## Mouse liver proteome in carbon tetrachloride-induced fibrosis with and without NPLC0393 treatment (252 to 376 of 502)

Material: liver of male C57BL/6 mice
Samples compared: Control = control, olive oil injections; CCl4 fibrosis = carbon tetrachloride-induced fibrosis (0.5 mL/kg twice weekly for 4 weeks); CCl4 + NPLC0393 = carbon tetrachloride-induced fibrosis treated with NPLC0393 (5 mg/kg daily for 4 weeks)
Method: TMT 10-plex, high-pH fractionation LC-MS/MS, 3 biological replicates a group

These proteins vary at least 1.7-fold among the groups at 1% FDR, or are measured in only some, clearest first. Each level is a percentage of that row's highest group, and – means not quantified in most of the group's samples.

Dolpp1 (Dolichyldiphosphatase 1) [Q9JMF7]: Control = 53, CCl4 fibrosis = 42, CCl4 + NPLC0393 = 100; Grn (Progranulin) [P28798]: Control = 72, CCl4 fibrosis = 100, CCl4 + NPLC0393 = 40; Impa2 (Inositol monophosphatase 2) [Q91UZ5]: Control = 52, CCl4 fibrosis = 100, CCl4 + NPLC0393 = 69; Aldh18a1 (Delta-1-pyrroline-5-carboxylate synthase) [Q9Z110]: Control = 45, CCl4 fibrosis = 100, CCl4 + NPLC0393 = 74; Myo1f (Unconventional myosin-If) [P70248]: Control = 51, CCl4 fibrosis = 100, CCl4 + NPLC0393 = 67; Pfkp (ATP-dependent 6-phosphofructokinase, platelet type) [Q9WUA3]: Control = 52, CCl4 fibrosis = 100, CCl4 + NPLC0393 = 69; Cradd (Death domain-containing protein CRADD) [O88843]: Control = 57, CCl4 fibrosis = 48, CCl4 + NPLC0393 = 100; Col12a1 (Collagen alpha-1(XII) chain) [Q60847]: Control = 44, CCl4 fibrosis = 100, CCl4 + NPLC0393 = 51; Pgpep1 (Pyroglutamyl-peptidase 1) [Q9ESW8]: Control = 55, CCl4 fibrosis = 44, CCl4 + NPLC0393 = 100; Phyh (Phytanoyl-CoA dioxygenase, peroxisomal) [O35386]: Control = 90, CCl4 fibrosis = 49, CCl4 + NPLC0393 = 100; Slco1b2 (Solute carrier organic anion transporter family member 1B2) [Q9JJL3]: Control = 100, CCl4 fibrosis = 53, CCl4 + NPLC0393 = 84; Tspan4 (Tetraspanin-4) [Q9DCK3]: Control = 75, CCl4 fibrosis = 47, CCl4 + NPLC0393 = 100; Sparc (SPARC) [P07214]: Control = 52, CCl4 fibrosis = 100, CCl4 + NPLC0393 = 71; Dmgdh (Dimethylglycine dehydrogenase, mitochondrial) [Q9DBT9]: Control = 100, CCl4 fibrosis = 53, CCl4 + NPLC0393 = 76; S100a10 (Protein S100-A10) [P08207]: Control = 48, CCl4 fibrosis = 100, CCl4 + NPLC0393 = 60; Dclk1 (Serine/threonine-protein kinase DCLK1) [Q9JLM8]: Control = 47, CCl4 fibrosis = 100, CCl4 + NPLC0393 = 68; Cyp2j5 (Cytochrome P450 2J5) [O54749]: Control = 100, CCl4 fibrosis = 54, CCl4 + NPLC0393 = 69; Slc22a27 (Solute carrier family 22 member 27) [Q76M72]: Control = 100, CCl4 fibrosis = 47, CCl4 + NPLC0393 = 75; Tmem19 (Transmembrane protein 19) [Q91W52]: Control = 100, CCl4 fibrosis = 52, CCl4 + NPLC0393 = 72; Pold3 (DNA polymerase delta subunit 3) [Q9EQ28]: Control = 53, CCl4 fibrosis = 100, CCl4 + NPLC0393 = 58; Ppp1r14b (Protein phosphatase 1 regulatory subunit 14B) [Q62084]: Control = 50, CCl4 fibrosis = 100, CCl4 + NPLC0393 = 54; mt-Nd2 (NADH-ubiquinone oxidoreductase chain 2) [P03893]: Control = 74, CCl4 fibrosis = 47, CCl4 + NPLC0393 = 100; Gys2 (Glycogen [starch] synthase, liver) [Q8VCB3]: Control = 100, CCl4 fibrosis = 47, CCl4 + NPLC0393 = 87.
Nid1 (Nidogen-1) [P10493]: Control = 52, CCl4 fibrosis = 100, CCl4 + NPLC0393 = 75; Ca5a (Carbonic anhydrase 5A, mitochondrial) [P23589]: Control = 100, CCl4 fibrosis = 54, CCl4 + NPLC0393 = 79; Cyp2d10 (Cytochrome P450 2D10) [P24456]: Control = 86, CCl4 fibrosis = 47, CCl4 + NPLC0393 = 100; Cyp2c55 (Cytochrome P450 2C55) [Q9D816]: Control = 44, CCl4 fibrosis = 100, CCl4 + NPLC0393 = 67; Cyp4b1 (Cytochrome P450 4B1) [Q64462]: Control = 100, CCl4 fibrosis = 50, CCl4 + NPLC0393 = 77; Bbx (HMG box transcription factor BBX) [Q8VBW5]: Control = 90, CCl4 fibrosis = 43, CCl4 + NPLC0393 = 100; Nckap1l (Nck-associated protein 1-like) [Q8K1X4]: Control = 50, CCl4 fibrosis = 100, CCl4 + NPLC0393 = 60; Cdk16 (Cyclin-dependent kinase 16) [Q04735]: Control = 100, CCl4 fibrosis = 80, CCl4 + NPLC0393 = 45; Glo1 (Lactoylglutathione lyase) [Q9CPU0]: Control = 91, CCl4 fibrosis = 48, CCl4 + NPLC0393 = 100; Nexn (Nexilin) [Q7TPW1]: Control = 45, CCl4 fibrosis = 100, CCl4 + NPLC0393 = 75; Ptdss2 (Phosphatidylserine synthase 2) [Q9Z1X2]: Control = 91, CCl4 fibrosis = 52, CCl4 + NPLC0393 = 100; Apobr (Apolipoprotein B receptor) [Q8VBT6]: Control = 49, CCl4 fibrosis = 100, CCl4 + NPLC0393 = 60; Egfr (Epidermal growth factor receptor) [Q01279]: Control = 100, CCl4 fibrosis = 51, CCl4 + NPLC0393 = 83; Ephx2 (Bifunctional epoxide hydrolase 2) [P34914]: Control = 100, CCl4 fibrosis = 54, CCl4 + NPLC0393 = 89; Csrp2 (Cysteine and glycine-rich protein 2) [P97314]: Control = 50, CCl4 fibrosis = 100, CCl4 + NPLC0393 = 77; Slc3a2 (Amino acid transporter heavy chain SLC3A2) [P10852]: Control = 53, CCl4 fibrosis = 100, CCl4 + NPLC0393 = 60; Rab3d (Ras-related protein Rab-3D) [P35276]: Control = 53, CCl4 fibrosis = 100, CCl4 + NPLC0393 = 65; Coq8a (Atypical kinase COQ8A, mitochondrial) [Q60936]: Control = 79, CCl4 fibrosis = 46, CCl4 + NPLC0393 = 100; Lsp1 (Lymphocyte-specific protein 1) [P19973]: Control = 54, CCl4 fibrosis = 100, CCl4 + NPLC0393 = 73; Cnn2 (Calponin-2) [Q08093]: Control = 54, CCl4 fibrosis = 100, CCl4 + NPLC0393 = 80; Tes (Testin) [P47226]: Control = 51, CCl4 fibrosis = 100, CCl4 + NPLC0393 = 52; St7/St7l (Suppressor of tumorigenicity 7 protein) [Q99M96]: Control = 54, CCl4 fibrosis = 100, CCl4 + NPLC0393 = 63; Acsm2 (Acyl-coenzyme A synthetase ACSM2, mitochondrial) [Q8K0L3]: Control = 100, CCl4 fibrosis = 49, CCl4 + NPLC0393 = 76.
Itgb5 (Integrin beta-5) [O70309]: Control = 54, CCl4 fibrosis = 100, CCl4 + NPLC0393 = 60; Gm4952 (Glycine N-acyltransferase-like protein) [Q5FW57]: Control = 100, CCl4 fibrosis = 49, CCl4 + NPLC0393 = 94; Cbr3 (Carbonyl reductase [NADPH] 3) [Q8K354]: Control = 49, CCl4 fibrosis = 100, CCl4 + NPLC0393 = 66; Tmsb10/Tmsb4x (Thymosin beta-10) [Q6ZWY8]: Control = 49, CCl4 fibrosis = 100, CCl4 + NPLC0393 = 42; Pyhin1/Ifi214 (Pyrin and HIN domain-containing protein 1) [Q8BV49]: Control = 53, CCl4 fibrosis = 100, CCl4 + NPLC0393 = 72; Selenbp1 (Methanethiol oxidase) [P17563]: Control = 82, CCl4 fibrosis = 45, CCl4 + NPLC0393 = 100; Ube2d3 (Ubiquitin-conjugating enzyme E2 D3) [P61079]: Control = 49, CCl4 fibrosis = 46, CCl4 + NPLC0393 = 100; Slc25a1 (Tricarboxylate transport protein, mitochondrial) [Q8JZU2]: Control = 76, CCl4 fibrosis = 47, CCl4 + NPLC0393 = 100; Vim (Vimentin) [P20152]: Control = 50, CCl4 fibrosis = 100, CCl4 + NPLC0393 = 64; Fbln1 (Fibulin-1) [Q08879]: Control = 51, CCl4 fibrosis = 100, CCl4 + NPLC0393 = 61; C1qb (Complement C1q subcomponent subunit B) [P14106]: Control = 50, CCl4 fibrosis = 100, CCl4 + NPLC0393 = 50; Isoc2a (Isochorismatase domain-containing protein 2A) [P85094]: Control = 87, CCl4 fibrosis = 50, CCl4 + NPLC0393 = 100; Met (Hepatocyte growth factor receptor) [P16056]: Control = 100, CCl4 fibrosis = 57, CCl4 + NPLC0393 = 80; Apbb1ip (Amyloid beta A4 precursor protein-binding family B member 1-interacting protein) [Q8R5A3]: Control = 50, CCl4 fibrosis = 100, CCl4 + NPLC0393 = 66; Pla2g12a (Group XIIA secretory phospholipase A2) [Q9EPR2]: Control = 55, CCl4 fibrosis = 100, CCl4 + NPLC0393 = 51; Mpeg1 (Macrophage-expressed gene 1 protein) [A1L314]: Control = 51, CCl4 fibrosis = 100, CCl4 + NPLC0393 = 56; Plek (Pleckstrin) [Q9JHK5]: Control = 49, CCl4 fibrosis = 100, CCl4 + NPLC0393 = 66; Plcxd2 (PI-PLC X domain-containing protein 2) [B2RXA1]: Control = 62, CCl4 fibrosis = 47, CCl4 + NPLC0393 = 100; Dbn1 (Drebrin) [Q9QXS6]: Control = 55, CCl4 fibrosis = 100, CCl4 + NPLC0393 = 72; Gas2 (Growth arrest-specific protein 2) [P11862]: Control = 46, CCl4 fibrosis = 52, CCl4 + NPLC0393 = 100; Retnlg (Resistin-like gamma) [Q8K426]: Control = 44, CCl4 fibrosis = 100, CCl4 + NPLC0393 = 67; Prdx6 (Peroxiredoxin-6) [O08709]: Control = 100, CCl4 fibrosis = 55, CCl4 + NPLC0393 = 93; Nucb2 (Nucleobindin-2) [P81117]: Control = 50, CCl4 fibrosis = 100, CCl4 + NPLC0393 = 42.
Fkbp9 (Peptidyl-prolyl cis-trans isomerase FKBP9) [Q9Z247]: Control = 55, CCl4 fibrosis = 100, CCl4 + NPLC0393 = 59; Got2 (Aspartate aminotransferase, mitochondrial) [P05202]: Control = 62, CCl4 fibrosis = 44, CCl4 + NPLC0393 = 100; Srxn1 (Sulfiredoxin-1) [Q9D975]: Control = 55, CCl4 fibrosis = 100, CCl4 + NPLC0393 = 68; Cd44 (CD44 antigen) [P15379]: Control = 52, CCl4 fibrosis = 100, CCl4 + NPLC0393 = 58; Cd82 (CD82 antigen) [P40237]: Control = 100, CCl4 fibrosis = 56, CCl4 + NPLC0393 = 75; Rbms2 (RNA-binding motif, single-stranded-interacting protein 2) [Q8VC70]: Control = 52, CCl4 fibrosis = 100, CCl4 + NPLC0393 = 51; Ubqln1 (Ubiquilin-1) [Q8R317]: Control = 53, CCl4 fibrosis = 45, CCl4 + NPLC0393 = 100; Slc25a24 (Mitochondrial adenyl nucleotide antiporter SLC25A24) [Q8BMD8]: Control = 52, CCl4 fibrosis = 100, CCl4 + NPLC0393 = 62; Ido2 (Indoleamine 2,3-dioxygenase 2) [Q8R0V5]: Control = 100, CCl4 fibrosis = 56, CCl4 + NPLC0393 = 95; Fmnl1 (Formin-like protein 1) [Q9JL26]: Control = 56, CCl4 fibrosis = 100, CCl4 + NPLC0393 = 76; Itih4 (Inter alpha-trypsin inhibitor, heavy chain 4) [A6X935]: Control = 48, CCl4 fibrosis = 100, CCl4 + NPLC0393 = 48; Atp11c (Phospholipid-transporting ATPase 11C) [Q9QZW0]: Control = 100, CCl4 fibrosis = 56, CCl4 + NPLC0393 = 72; Klhdc7a (Kelch domain-containing protein 7A) [A2APT9]: Control = 100, CCl4 fibrosis = 55, CCl4 + NPLC0393 = 88; C1qc (Complement C1q subcomponent subunit C) [Q02105]: Control = 46, CCl4 fibrosis = 100, CCl4 + NPLC0393 = 45; Cd48 (CD48 antigen) [P18181]: Control = 53, CCl4 fibrosis = 100, CCl4 + NPLC0393 = 69; Mmp19 (Matrix metalloproteinase-19) [Q9JHI0]: Control = 45, CCl4 fibrosis = 100, CCl4 + NPLC0393 = 50; S100a6 (Protein S100-A6) [P14069]: Control = 42, CCl4 fibrosis = 100, CCl4 + NPLC0393 = 59; Jagn1 (Protein jagunal homolog 1) [Q5XKN4]: Control = 63, CCl4 fibrosis = 45, CCl4 + NPLC0393 = 100; Mndal (Myeloid cell nuclear differentiation antigen-like protein) [D0QMC3]: Control = 55, CCl4 fibrosis = 100, CCl4 + NPLC0393 = 72; Rpa1 (Replication protein A 70 kDa DNA-binding subunit) [Q8VEE4]: Control = 57, CCl4 fibrosis = 100, CCl4 + NPLC0393 = 63; Septin6 (Septin-6) [Q9R1T4]: Control = 53, CCl4 fibrosis = 100, CCl4 + NPLC0393 = 76; Cyp2b19 (Cytochrome P450 2B19) [O55071]: Control = 41, CCl4 fibrosis = 100, CCl4 + NPLC0393 = 66; Dennd1b (DENN domain-containing protein 1B) [Q3U1T9]: Control = 70, CCl4 fibrosis = 45, CCl4 + NPLC0393 = 100.
Gsdme (Gasdermin-E) [Q9Z2D3]: Control = 47, CCl4 fibrosis = 100, CCl4 + NPLC0393 = 89; Ano6 (Anoctamin-6) [Q6P9J9]: Control = 54, CCl4 fibrosis = 100, CCl4 + NPLC0393 = 61; Tmem30a (Cell cycle control protein 50A) [Q8VEK0]: Control = 100, CCl4 fibrosis = 57, CCl4 + NPLC0393 = 94; Nat8 (N-acetyltransferase 8) [Q9JIY7]: Control = 100, CCl4 fibrosis = 54, CCl4 + NPLC0393 = 97; Dpy19l1 (Protein C-mannosyl-transferase DPY19L1) [A6X919]: Control = 79, CCl4 fibrosis = 49, CCl4 + NPLC0393 = 100; Samd9l (Sterile alpha motif domain-containing protein 9-like) [Q69Z37]: Control = 54, CCl4 fibrosis = 100, CCl4 + NPLC0393 = 72; Ctsd (Cathepsin D) [P18242]: Control = 54, CCl4 fibrosis = 100, CCl4 + NPLC0393 = 89; Comt (Catechol O-methyltransferase) [O88587]: Control = 100, CCl4 fibrosis = 51, CCl4 + NPLC0393 = 85; Serpina3m (Serine protease inhibitor A3M) [Q03734]: Control = 46, CCl4 fibrosis = 100, CCl4 + NPLC0393 = 50; Crym (Ketimine reductase mu-crystallin) [O54983]: Control = 51, CCl4 fibrosis = 100, CCl4 + NPLC0393 = 88; Tm7sf2 (Delta(14)-sterol reductase TM7SF2) [Q71KT5]: Control = 100, CCl4 fibrosis = 53, CCl4 + NPLC0393 = 75; Ogfod3 (2-oxoglutarate and iron-dependent oxygenase domain-containing protein 3) [Q9D136]: Control = 56, CCl4 fibrosis = 48, CCl4 + NPLC0393 = 100; Mlkl (Mixed lineage kinase domain-like protein) [Q9D2Y4]: Control = 56, CCl4 fibrosis = 100, CCl4 + NPLC0393 = 77; Ces1d (Carboxylesterase 1D) [Q8VCT4]: Control = 85, CCl4 fibrosis = 49, CCl4 + NPLC0393 = 100; Dnajc10 (DnaJ homolog subfamily C member 10) [Q9DC23]: Control = 56, CCl4 fibrosis = 100, CCl4 + NPLC0393 = 67; Ldhd (Probable D-lactate dehydrogenase, mitochondrial) [Q7TNG8]: Control = 100, CCl4 fibrosis = 58, CCl4 + NPLC0393 = 77; Abhd14b (Putative protein-lysine deacylase ABHD14B) [Q8VCR7]: Control = 100, CCl4 fibrosis = 57, CCl4 + NPLC0393 = 81; Oas1a (2'-5'-oligoadenylate synthase 1A) [P11928]: Control = 51, CCl4 fibrosis = 100, CCl4 + NPLC0393 = 66; Atp5me (ATP synthase F(0) complex subunit e, mitochondrial) [Q06185]: Control = 80, CCl4 fibrosis = 47, CCl4 + NPLC0393 = 100; Myh10 (Myosin-10) [Q61879]: Control = 56, CCl4 fibrosis = 100, CCl4 + NPLC0393 = 64; Gpx1 (Glutathione peroxidase 1) [P11352]: Control = 91, CCl4 fibrosis = 51, CCl4 + NPLC0393 = 100; Ca14 (Carbonic anhydrase 14) [Q9WVT6]: Control = 100, CCl4 fibrosis = 54, CCl4 + NPLC0393 = 94; Acsm5 (Acyl-coenzyme A synthetase ACSM5, mitochondrial) [Q8BGA8]: Control = 100, CCl4 fibrosis = 57, CCl4 + NPLC0393 = 93.
Tox4 (TOX high mobility group box family member 4) [Q8BU11]: Control = 100, CCl4 fibrosis = 52, CCl4 + NPLC0393 = 80; Gnmt (Glycine N-methyltransferase) [Q9QXF8]: Control = 86, CCl4 fibrosis = 56, CCl4 + NPLC0393 = 100; Akr1c6 (Estradiol 17 beta-dehydrogenase 5) [P70694]: Control = 89, CCl4 fibrosis = 54, CCl4 + NPLC0393 = 100; Cfi (Complement factor I) [Q61129]: Control = 64, CCl4 fibrosis = 100, CCl4 + NPLC0393 = 46; Slirp (SRA stem-loop-interacting RNA-binding protein, mitochondrial) [Q9D8T7]: Control = 60, CCl4 fibrosis = 48, CCl4 + NPLC0393 = 100; G6pc1 (Glucose-6-phosphatase catalytic subunit 1) [P35576]: Control = 100, CCl4 fibrosis = 50, CCl4 + NPLC0393 = 96; Tnc (Tenascin) [Q80YX1]: Control = 51, CCl4 fibrosis = 100, CCl4 + NPLC0393 = 59; Atp5f1b (ATP synthase F(1) complex catalytic subunit beta, mitochondrial) [P56480]: Control = 74, CCl4 fibrosis = 50, CCl4 + NPLC0393 = 100; Dynlt1 (Dynein light chain Tctex-type 1) [P51807]: Control = 53, CCl4 fibrosis = 96, CCl4 + NPLC0393 = 100; Dok2 (Docking protein 2) [O70469]: Control = 56, CCl4 fibrosis = 100, CCl4 + NPLC0393 = 60.